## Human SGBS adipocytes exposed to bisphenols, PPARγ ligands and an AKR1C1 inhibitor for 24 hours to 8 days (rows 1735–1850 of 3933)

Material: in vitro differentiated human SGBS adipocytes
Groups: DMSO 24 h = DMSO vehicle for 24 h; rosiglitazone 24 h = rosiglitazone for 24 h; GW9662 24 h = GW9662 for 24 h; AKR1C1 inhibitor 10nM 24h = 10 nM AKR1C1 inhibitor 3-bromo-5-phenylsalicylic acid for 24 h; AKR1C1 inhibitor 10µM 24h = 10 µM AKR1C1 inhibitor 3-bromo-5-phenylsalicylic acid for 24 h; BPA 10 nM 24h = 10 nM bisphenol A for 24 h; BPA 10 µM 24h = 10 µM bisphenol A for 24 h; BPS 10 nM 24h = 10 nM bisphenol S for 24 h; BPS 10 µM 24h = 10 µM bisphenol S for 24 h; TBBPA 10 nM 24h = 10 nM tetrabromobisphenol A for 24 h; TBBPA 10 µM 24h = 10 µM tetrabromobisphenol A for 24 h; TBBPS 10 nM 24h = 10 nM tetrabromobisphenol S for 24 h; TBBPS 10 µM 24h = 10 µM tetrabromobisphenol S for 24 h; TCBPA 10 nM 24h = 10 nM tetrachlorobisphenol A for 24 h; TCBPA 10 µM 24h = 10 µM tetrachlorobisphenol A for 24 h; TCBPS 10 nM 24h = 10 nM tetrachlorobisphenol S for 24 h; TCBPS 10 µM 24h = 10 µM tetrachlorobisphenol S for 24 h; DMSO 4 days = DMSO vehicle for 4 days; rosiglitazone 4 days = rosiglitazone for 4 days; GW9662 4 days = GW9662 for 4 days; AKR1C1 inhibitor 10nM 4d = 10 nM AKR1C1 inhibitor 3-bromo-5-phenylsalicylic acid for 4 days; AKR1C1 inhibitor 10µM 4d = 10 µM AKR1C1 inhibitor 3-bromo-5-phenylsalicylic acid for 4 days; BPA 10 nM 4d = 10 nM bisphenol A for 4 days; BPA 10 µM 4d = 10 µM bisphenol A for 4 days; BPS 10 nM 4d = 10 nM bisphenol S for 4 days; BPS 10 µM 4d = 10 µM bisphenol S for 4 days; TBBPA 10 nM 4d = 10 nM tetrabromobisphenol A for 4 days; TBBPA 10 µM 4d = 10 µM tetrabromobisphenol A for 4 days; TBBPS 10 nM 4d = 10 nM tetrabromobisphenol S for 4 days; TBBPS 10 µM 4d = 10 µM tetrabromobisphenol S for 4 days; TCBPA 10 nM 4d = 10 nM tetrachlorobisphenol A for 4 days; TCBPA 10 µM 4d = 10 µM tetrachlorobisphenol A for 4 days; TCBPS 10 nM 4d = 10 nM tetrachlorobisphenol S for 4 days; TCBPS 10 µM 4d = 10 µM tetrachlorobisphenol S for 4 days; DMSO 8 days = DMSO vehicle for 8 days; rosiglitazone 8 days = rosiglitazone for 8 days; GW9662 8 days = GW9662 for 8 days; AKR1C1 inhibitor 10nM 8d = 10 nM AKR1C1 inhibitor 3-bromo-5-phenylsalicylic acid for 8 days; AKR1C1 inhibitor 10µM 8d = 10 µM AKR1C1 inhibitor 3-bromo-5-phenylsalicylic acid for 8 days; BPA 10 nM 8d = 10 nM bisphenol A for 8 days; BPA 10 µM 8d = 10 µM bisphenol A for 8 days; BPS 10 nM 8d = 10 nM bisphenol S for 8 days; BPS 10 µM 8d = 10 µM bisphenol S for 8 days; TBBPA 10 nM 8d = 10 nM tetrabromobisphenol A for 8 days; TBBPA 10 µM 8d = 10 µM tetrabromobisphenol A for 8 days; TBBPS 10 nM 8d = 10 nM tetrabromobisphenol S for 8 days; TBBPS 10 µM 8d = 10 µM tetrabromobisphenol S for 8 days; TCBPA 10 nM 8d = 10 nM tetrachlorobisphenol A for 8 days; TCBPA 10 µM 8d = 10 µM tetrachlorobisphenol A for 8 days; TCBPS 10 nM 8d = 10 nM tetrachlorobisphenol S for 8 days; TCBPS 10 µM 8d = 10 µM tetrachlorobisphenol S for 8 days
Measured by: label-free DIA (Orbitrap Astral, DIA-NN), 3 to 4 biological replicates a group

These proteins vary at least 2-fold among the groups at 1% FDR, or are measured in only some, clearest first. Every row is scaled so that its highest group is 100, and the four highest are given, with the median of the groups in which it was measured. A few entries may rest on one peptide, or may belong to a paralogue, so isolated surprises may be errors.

DPP8 [Q6V1X1]; rosiglitazone 8 days (100), rosiglitazone 24 h (96), GW9662 24 h (92), rosiglitazone 4 days (90), median of 51 (71)
SEPTIN5 [Q99719]; TBBPA 10 µM 8d (100), BPA 10 µM 8d (95), TCBPA 10 µM 8d (93), BPA 10 nM 8d (93), median of 51 (65)
TPST2 [O60704]; rosiglitazone 8 days (100), DMSO 24 h (93), rosiglitazone 24 h (91), rosiglitazone 4 days (87), median of 51 (70)
XPC [Q01831]; TCBPA 10 µM 8d (100), TBBPA 10 µM 8d (99), TBBPA 10 µM 4d (90), BPS 10 nM 8d (82), median of 51 (61)
H3-7 [Q5TEC6]; TBBPA 10 µM 8d (100), AKR1C1 inhibitor 10nM 8d (40), BPS 10 nM 8d (36), AKR1C1 inhibitor 10µM 8d (34), median of 51 (19)
UTP20 [O75691]; AKR1C1 inhibitor 10nM 24h (100), AKR1C1 inhibitor 10µM 24h (98), rosiglitazone 24 h (89), TCBPA 10 nM 24h (82), median of 51 (59)
ARHGEF17 [Q96PE2]; TCBPS 10 nM 8d (100), BPA 10 nM 8d (100), BPA 10 nM 4d (99), BPS 10 nM 8d (99), median of 51 (79)
MRPL35 [Q9NZE8]; TBBPS 10 nM 4d (100), BPS 10 µM 4d (96), TBBPS 10 µM 4d (96), TCBPS 10 µM 8d (95), median of 51 (81)
MOB1B/MOB1A [Q7L9L4]; TCBPA 10 nM 8d (100), BPS 10 nM 8d (96), TCBPS 10 nM 8d (95), AKR1C1 inhibitor 10nM 4d (94), median of 51 (80)
XYLB [O75191]; TBBPA 10 µM 8d (100), TCBPA 10 µM 8d (88), TCBPA 10 µM 4d (74), TCBPS 10 nM 8d (74), median of 51 (57)
CRTC3 [Q6UUV7]; GW9662 8 days (100), BPA 10 µM 8d (99), BPA 10 nM 8d (96), AKR1C1 inhibitor 10nM 8d (96), median of 51 (78)
GPD1 [P21695]; TCBPS 10 µM 8d (100), rosiglitazone 8 days (99), TBBPS 10 µM 8d (98), BPS 10 µM 8d (89), median of 51 (67)
CIAO3 [Q9H6Q4]; rosiglitazone 8 days (100), TCBPS 10 µM 8d (96), rosiglitazone 4 days (93), TBBPS 10 µM 8d (90), median of 51 (74)
GAPDH [P04406]; TCBPS 10 nM 8d (100), TBBPS 10 nM 8d (97), TCBPA 10 nM 8d (91), BPS 10 µM 8d (87), median of 51 (71)
ICAM1 [P05362]; TBBPA 10 µM 8d (100), TCBPA 10 µM 8d (45), BPA 10 nM 8d (44), BPS 10 nM 8d (40), median of 51 (31)
AHCTF1 [Q8WYP5]; TBBPA 10 µM 8d (100), TCBPA 10 µM 8d (86), BPA 10 nM 8d (84), TBBPA 10 µM 4d (82), median of 51 (64)
CAPN2 [P17655]; TBBPA 10 µM 8d (100), TCBPA 10 µM 8d (91), BPA 10 nM 8d (83), DMSO 8 days (83), median of 51 (63)
DEGS1 [O15121]; TBBPA 10 µM 8d (100), TCBPA 10 µM 8d (57), TCBPA 10 nM 24h (52), TBBPA 10 nM 8d (52), median of 51 (45)
MCOLN1 [Q9GZU1]; DMSO 24 h (100), TCBPS 10 nM 24h (94), TCBPS 10 µM 24h (91), TCBPA 10 µM 24h (87), median of 51 (67)
POLR1G [O15446]; DMSO 24 h (100), rosiglitazone 24 h (91), TCBPS 10 nM 24h (89), AKR1C1 inhibitor 10nM 24h (86), median of 51 (55)
ADAMTSL1 [Q8N6G6]; TBBPA 10 µM 8d (100), AKR1C1 inhibitor 10nM 24h (77), TCBPA 10 µM 8d (73), GW9662 4 days (66), median of 51 (43)
ATP6V0D2 [Q8N8Y2]; DMSO 24 h (100), GW9662 24 h (47), AKR1C1 inhibitor 10nM 24h (43), BPA 10 nM 24h (40), median of 47 (30)
NDUFA10 [O95299]; rosiglitazone 8 days (100), TBBPS 10 nM 24h (92), TBBPS 10 µM 4d (92), TCBPS 10 µM 8d (91), median of 51 (85)
LOXL2 [Q9Y4K0]; DMSO 24 h (100), AKR1C1 inhibitor 10nM 24h (100), BPA 10 nM 24h (99), GW9662 24 h (96), median of 51 (70)
SPTLC1 [O15269]; DMSO 8 days (100), GW9662 8 days (97), BPA 10 nM 8d (94), BPS 10 nM 8d (94), median of 51 (83)
MAP7D1 [Q3KQU3]; BPA 10 µM 8d (100), TCBPA 10 nM 8d (99), TBBPA 10 nM 8d (99), TBBPS 10 nM 8d (99), median of 51 (86)
ARMCX2 [Q7L311]; BPS 10 nM 8d (100), BPA 10 µM 8d (95), BPA 10 nM 8d (95), TBBPS 10 nM 8d (95), median of 51 (62)
DPYD [Q12882]; TBBPS 10 nM 24h (100), BPS 10 nM 24h (96), BPS 10 µM 24h (96), TBBPA 10 nM 24h (93), median of 51 (71)
GALNT1 [Q10472]; rosiglitazone 24 h (100), DMSO 24 h (95), GW9662 24 h (92), TBBPA 10 nM 24h (92), median of 51 (72)
ATP5MF [P56134]; TBBPA 10 µM 8d (100), AKR1C1 inhibitor 10nM 8d (78), AKR1C1 inhibitor 10µM 8d (78), TBBPA 10 nM 8d (76), median of 51 (60)
MAP1LC3B2/MAP1LC3B [A6NCE7]; TBBPA 10 µM 8d (100), TCBPA 10 µM 8d (58), BPA 10 µM 8d (50), TCBPA 10 µM 4d (49), median of 51 (38)
RNASEL [Q05823]; TCBPS 10 nM 8d (100), TBBPS 10 nM 8d (98), TCBPA 10 nM 8d (97), BPA 10 µM 8d (96), median of 51 (76)
PCDHGC3 [Q9UN70]; TCBPA 10 µM 4d (100), TCBPA 10 µM 8d (86), GW9662 24 h (81), BPA 10 µM 8d (78), median of 51 (64)
ZFPL1 [O95159]; TCBPA 10 µM 8d (100), TBBPA 10 µM 4d (88), TBBPA 10 µM 8d (87), TCBPA 10 µM 4d (81), median of 51 (56)
PHKA2 [P46019]; TBBPS 10 nM 8d (100), TBBPA 10 nM 8d (95), TCBPA 10 nM 8d (94), TCBPS 10 nM 8d (94), median of 51 (78)
NUDT18 [Q6ZVK8]; TBBPA 10 µM 8d (100), BPA 10 µM 8d (89), TCBPA 10 nM 8d (88), AKR1C1 inhibitor 10nM 8d (87), median of 51 (65)
AOC3 [Q16853]; TBBPA 10 µM 8d (100), BPA 10 nM 8d (89), BPS 10 nM 8d (86), TCBPS 10 nM 8d (86), median of 51 (64)
BSG [P35613]; rosiglitazone 8 days (100), rosiglitazone 24 h (99), DMSO 24 h (99), TCBPS 10 nM 24h (98), median of 51 (73)
GNA11 [P29992]; TBBPA 10 µM 8d (100), TCBPA 10 µM 8d (73), BPA 10 nM 8d (72), BPS 10 nM 8d (72), median of 51 (63)
HSPE1 [P61604]; TCBPS 10 µM 4d (100), TBBPS 10 µM 4d (92), TCBPS 10 nM 24h (86), TCBPS 10 µM 24h (85), median of 51 (62)
MRPL14 [Q6P1L8]; AKR1C1 inhibitor 10µM 8d (100), TCBPA 10 nM 24h (99), GW9662 8 days (97), rosiglitazone 4 days (97), median of 51 (87)
LUZP1 [Q86V48]; DMSO 8 days (100), rosiglitazone 24 h (97), BPA 10 µM 4d (96), BPS 10 nM 4d (95), median of 51 (86)
SAMHD1 [Q9Y3Z3]; GW9662 24 h (100), BPA 10 nM 24h (98), TCBPA 10 µM 24h (97), AKR1C1 inhibitor 10nM 24h (97), median of 51 (80)
MPZL1 [O95297]; DMSO 8 days (100), BPA 10 µM 4d (97), TBBPS 10 nM 8d (96), BPA 10 µM 8d (96), median of 51 (70)
ELP2 [Q6IA86]; rosiglitazone 8 days (100), TBBPA 10 nM 24h (97), TCBPA 10 µM 24h (95), TCBPS 10 µM 8d (94), median of 51 (81)
GGT1 [P19440]; TCBPS 10 nM 8d (100), TBBPS 10 nM 8d (95), BPA 10 nM 8d (93), AKR1C1 inhibitor 10nM 8d (91), median of 46 (44)
PPP6R2 [O75170]; TCBPS 10 nM 4d (100), TBBPS 10 nM 8d (98), TCBPS 10 µM 4d (98), DMSO 8 days (97), median of 51 (90)
HDAC11 [Q96DB2]; AKR1C1 inhibitor 10nM 8d (100), TBBPA 10 nM 8d (96), TCBPS 10 µM 8d (94), AKR1C1 inhibitor 10µM 8d (93), median of 49 (72)
CAP2 [P40123]; DMSO 8 days (100), BPS 10 µM 8d (95), TCBPS 10 nM 8d (94), TBBPA 10 nM 8d (92), median of 51 (73)
SPR [P35270]; TCBPS 10 µM 8d (100), AKR1C1 inhibitor 10µM 8d (92), TBBPS 10 µM 4d (91), TBBPS 10 µM 8d (90), median of 51 (71)
SORD [Q00796]; TCBPS 10 nM 8d (100), TBBPS 10 nM 8d (96), TCBPA 10 nM 8d (91), TBBPA 10 nM 8d (90), median of 51 (71)
NDUFS1 [P28331]; TCBPS 10 µM 8d (100), TCBPS 10 µM 4d (95), TBBPS 10 µM 4d (94), TBBPS 10 µM 8d (93), median of 51 (83)
DNAJB11 [Q9UBS4]; DMSO 8 days (100), DMSO 4 days (98), BPS 10 nM 4d (96), rosiglitazone 24 h (96), median of 51 (83)
MAN2B1 [O00754]; BPS 10 µM 24h (100), DMSO 24 h (98), GW9662 24 h (98), TBBPA 10 µM 24h (97), median of 51 (81)
THNSL1 [Q8IYQ7]; TBBPS 10 µM 8d (100), rosiglitazone 8 days (99), GW9662 8 days (97), AKR1C1 inhibitor 10nM 8d (97), median of 51 (80)
LGALS3BP [Q08380]; TBBPA 10 µM 8d (100), BPA 10 nM 4d (69), TCBPA 10 nM 4d (68), BPS 10 nM 8d (67), median of 51 (61)
GSTK1 [Q9Y2Q3]; TBBPS 10 µM 8d (100), TCBPS 10 µM 4d (89), rosiglitazone 8 days (84), TBBPS 10 µM 4d (84), median of 51 (68)
SUMF1 [Q8NBK3]; rosiglitazone 8 days (100), TBBPS 10 µM 8d (91), TCBPS 10 µM 8d (90), GW9662 8 days (85), median of 51 (77)
MRPS34 [P82930]; rosiglitazone 8 days (100), TCBPS 10 µM 8d (96), AKR1C1 inhibitor 10µM 8d (95), TBBPS 10 µM 8d (94), median of 51 (75)
NUDT6 [P53370]; rosiglitazone 8 days (100), TCBPS 10 µM 8d (97), BPS 10 µM 8d (88), TBBPS 10 µM 8d (84), median of 51 (69)
MYLK [Q15746]; AKR1C1 inhibitor 10nM 24h (100), TBBPA 10 µM 8d (97), AKR1C1 inhibitor 10nM 4d (97), GW9662 24 h (92), median of 51 (82)
PTDSS2 [Q9BVG9]; BPS 10 µM 8d (100), TCBPS 10 µM 8d (97), AKR1C1 inhibitor 10µM 8d (96), AKR1C1 inhibitor 10µM 4d (90), median of 51 (78)
PSME4 [Q14997]; BPS 10 µM 8d (100), BPS 10 µM 4d (78), BPS 10 µM 24h (63), TCBPS 10 µM 8d (61), median of 51 (54)
HLA-A [P04439]; rosiglitazone 8 days (100), TBBPS 10 µM 8d (90), TBBPA 10 µM 8d (85), rosiglitazone 4 days (82), median of 51 (64)
GTF2E2 [P29084]; rosiglitazone 24 h (100), DMSO 24 h (98), BPA 10 µM 24h (95), TBBPS 10 µM 24h (87), median of 51 (63)
ZNG1B [Q8IUF1]; DMSO 24 h (100), GW9662 24 h (93), TCBPS 10 nM 24h (91), AKR1C1 inhibitor 10nM 24h (91), median of 51 (69)
RAB6A [P20340]; TBBPA 10 µM 8d (100), TCBPA 10 µM 8d (86), TBBPA 10 µM 4d (81), TCBPA 10 µM 4d (78), median of 51 (58)
RAB18 [Q9NP72]; TBBPA 10 µM 8d (100), TCBPA 10 µM 8d (82), TCBPS 10 µM 8d (74), TBBPA 10 µM 4d (74), median of 51 (63)
ADAM10 [O14672]; TBBPA 10 µM 8d (100), TCBPA 10 µM 8d (86), TBBPA 10 µM 4d (83), TCBPA 10 µM 4d (76), median of 51 (65)
MT-CO3 [P00414]; rosiglitazone 8 days (100), BPA 10 µM 24h (100), TBBPA 10 nM 24h (100), rosiglitazone 4 days (97), median of 51 (75)
CKAP4 [Q07065]; TBBPA 10 µM 8d (100), TBBPA 10 µM 4d (89), TCBPA 10 nM 24h (89), BPS 10 nM 24h (88), median of 51 (75)
ARPC2 [O15144]; TBBPA 10 µM 8d (100), TCBPA 10 µM 8d (86), TCBPA 10 µM 4d (84), TBBPA 10 µM 4d (84), median of 51 (74)
PTGR3 [Q8N4Q0]; TBBPS 10 µM 8d (100), AKR1C1 inhibitor 10µM 8d (95), AKR1C1 inhibitor 10nM 8d (93), TCBPS 10 µM 8d (92), median of 51 (74)
GNG5 [P63218]; TBBPS 10 µM 4d (100), TCBPS 10 µM 4d (99), TCBPS 10 nM 24h (94), TCBPS 10 nM 4d (93), median of 51 (63)
YAP1 [P46937]; TCBPS 10 nM 24h (100), BPS 10 µM 24h (95), TCBPS 10 µM 4d (88), TBBPS 10 µM 4d (85), median of 51 (54)
MRPS22 [P82650]; rosiglitazone 8 days (100), TCBPS 10 µM 8d (93), rosiglitazone 4 days (92), TBBPS 10 µM 8d (91), median of 51 (78)
NDST1 [P52848]; TCBPA 10 nM 24h (100), TCBPS 10 µM 4d (94), TCBPA 10 µM 4d (94), TBBPS 10 µM 4d (93), median of 51 (82)
MAN2B2 [Q9Y2E5]; GW9662 24 h (100), DMSO 24 h (97), TCBPA 10 nM 24h (93), TCBPS 10 nM 24h (91), median of 51 (80)
ITPRID2 [P28290]; TBBPS 10 µM 8d (100), rosiglitazone 8 days (98), rosiglitazone 4 days (93), TBBPS 10 µM 4d (91), median of 51 (75)
TMT1A [Q9H8H3]; TCBPS 10 µM 8d (100), BPS 10 µM 8d (97), rosiglitazone 8 days (96), AKR1C1 inhibitor 10µM 8d (96), median of 51 (70)
WDR43 [Q15061]; AKR1C1 inhibitor 10µM 24h (100), AKR1C1 inhibitor 10nM 24h (88), TBBPA 10 µM 8d (41), rosiglitazone 24 h (37), median of 51 (27)
AMOTL2 [Q9Y2J4]; DMSO 24 h (100), AKR1C1 inhibitor 10nM 24h (96), AKR1C1 inhibitor 10nM 8d (92), BPS 10 µM 24h (90), median of 51 (73)
AMACR [Q9UHK6]; TBBPA 10 µM 8d (100), rosiglitazone 8 days (94), TBBPS 10 µM 8d (88), TCBPS 10 µM 8d (82), median of 51 (60)
BCL2 [P10415]; TBBPA 10 µM 8d (100), AKR1C1 inhibitor 10µM 8d (97), TCBPA 10 µM 8d (95), TBBPS 10 µM 8d (89), median of 51 (55)
RABAC1 [Q9UI14]; TBBPA 10 µM 8d (100), GW9662 4 days (70), BPS 10 nM 8d (69), TBBPS 10 nM 4d (67), median of 51 (58)
CERT1 [Q9Y5P4]; TBBPS 10 µM 24h (100), TBBPA 10 nM 24h (98), GW9662 4 days (97), TBBPS 10 nM 24h (97), median of 51 (85)
ASB1 [Q9Y576]; TBBPA 10 µM 8d (100), TCBPA 10 µM 8d (51), TBBPA 10 µM 4d (40), TCBPA 10 µM 4d (37), median of 51 (27)
SEL1L [Q9UBV2]; TBBPA 10 µM 8d (100), TCBPA 10 µM 8d (98), TCBPA 10 µM 4d (83), rosiglitazone 8 days (77), median of 51 (56)
GUSB [P08236]; TBBPA 10 µM 8d (100), BPS 10 nM 8d (81), BPA 10 µM 8d (79), AKR1C1 inhibitor 10nM 8d (76), median of 51 (56)
DDOST [P39656]; TBBPA 10 µM 8d (100), TCBPA 10 µM 8d (78), TBBPA 10 µM 4d (69), TCBPA 10 µM 4d (68), median of 51 (55)
CHST14 [Q8NCH0]; BPS 10 nM 8d (100), DMSO 24 h (99), TCBPA 10 µM 4d (98), TCBPA 10 µM 8d (96), median of 51 (85)
MTX3 [Q5HYI7]; TBBPA 10 µM 8d (100), TCBPA 10 µM 8d (91), TCBPS 10 µM 8d (77), AKR1C1 inhibitor 10µM 8d (77), median of 51 (67)
STAT6 [P42226]; TCBPS 10 nM 8d (100), BPA 10 nM 8d (99), BPS 10 nM 8d (97), TBBPS 10 nM 8d (94), median of 51 (68)
ME3 [Q16798]; rosiglitazone 8 days (100), TCBPS 10 µM 8d (88), TBBPA 10 µM 8d (85), TBBPS 10 µM 8d (84), median of 51 (57)
PIP4P1 [Q86T03]; TBBPA 10 µM 8d (100), TCBPA 10 µM 8d (97), TCBPA 10 µM 4d (94), TBBPA 10 µM 4d (86), median of 51 (62)
PPIB [P23284]; TBBPA 10 µM 8d (100), TBBPA 10 µM 4d (87), TCBPA 10 µM 4d (85), TCBPA 10 µM 8d (84), median of 51 (65)
PARL [Q9H300]; TBBPA 10 µM 8d (100), TCBPA 10 µM 8d (91), TBBPA 10 µM 4d (84), TCBPA 10 µM 4d (83), median of 51 (60)
CYP4F12 [Q9HCS2]; TBBPA 10 µM 8d (100), TCBPA 10 µM 8d (88), rosiglitazone 8 days (83), TBBPA 10 µM 4d (77), median of 51 (53)
ARL2 [P36404]; TCBPS 10 µM 8d (100), AKR1C1 inhibitor 10µM 8d (100), TCBPA 10 µM 8d (98), TCBPS 10 nM 8d (96), median of 51 (80)
ZYG11B [Q9C0D3]; TBBPS 10 µM 8d (100), TBBPS 10 µM 4d (99), TCBPS 10 µM 8d (95), TCBPS 10 µM 4d (88), median of 51 (62)
ALYREF [Q86V81]; AKR1C1 inhibitor 10µM 24h (100), AKR1C1 inhibitor 10nM 24h (97), DMSO 24 h (96), rosiglitazone 24 h (86), median of 51 (57)
UTP3 [Q9NQZ2]; AKR1C1 inhibitor 10nM 24h (100), AKR1C1 inhibitor 10µM 24h (98), rosiglitazone 24 h (97), TBBPS 10 µM 24h (90), median of 51 (55)
PPP2R5B [Q15173]; TCBPA 10 nM 8d (100), TBBPS 10 nM 8d (100), BPS 10 µM 8d (100), AKR1C1 inhibitor 10nM 8d (99), median of 51 (80)
ADISSP [Q9GZN8]; BPA 10 µM 24h (100), BPS 10 µM 24h (99), TBBPA 10 µM 24h (97), TCBPS 10 µM 24h (97), median of 51 (69)
BET1 [O15155]; TBBPA 10 µM 8d (100), TCBPA 10 µM 8d (94), TBBPA 10 µM 4d (82), TCBPA 10 µM 4d (78), median of 51 (54)
PLA2G4C [Q9UP65]; TBBPA 10 µM 8d (100), BPA 10 µM 8d (99), TBBPS 10 nM 8d (94), DMSO 8 days (93), median of 46 (53)
OXCT1 [P55809]; TBBPA 10 µM 8d (100), TCBPA 10 µM 8d (96), BPA 10 µM 8d (93), TBBPA 10 nM 8d (90), median of 51 (65)
PIK3R2 [O00459]; rosiglitazone 8 days (100), rosiglitazone 4 days (90), rosiglitazone 24 h (83), TBBPS 10 µM 8d (83), median of 51 (66)
FYN [P06241]; TBBPA 10 µM 8d (100), TCBPA 10 µM 8d (83), BPS 10 nM 8d (77), BPA 10 nM 8d (72), median of 51 (60)
CACYBP [Q9HB71]; rosiglitazone 8 days (100), rosiglitazone 4 days (94), rosiglitazone 24 h (87), TBBPS 10 µM 24h (85), median of 51 (68)
TFPI2 [P48307]; AKR1C1 inhibitor 10nM 24h (100), TBBPA 10 µM 24h (99), AKR1C1 inhibitor 10µM 24h (91), TBBPA 10 µM 8d (67), median of 46 (23)
ITGA5 [P08648]; TBBPA 10 µM 8d (100), BPA 10 nM 8d (94), AKR1C1 inhibitor 10nM 8d (87), GW9662 4 days (82), median of 51 (64)
SH3D19 [Q5HYK7]; BPA 10 nM 8d (100), TBBPA 10 µM 8d (94), AKR1C1 inhibitor 10nM 8d (94), GW9662 8 days (92), median of 51 (72)
ECHS1 [P30084]; rosiglitazone 8 days (100), TBBPS 10 µM 8d (92), TCBPS 10 µM 8d (89), BPS 10 µM 8d (81), median of 51 (64)
DLD [P09622]; TBBPA 10 µM 8d (100), rosiglitazone 8 days (88), TBBPS 10 µM 8d (87), TCBPA 10 µM 8d (86), median of 51 (61)
BLOC1S4 [Q9NUP1]; TBBPS 10 µM 4d (100), BPS 10 µM 4d (98), BPA 10 µM 4d (95), TCBPS 10 µM 4d (94), median of 51 (66)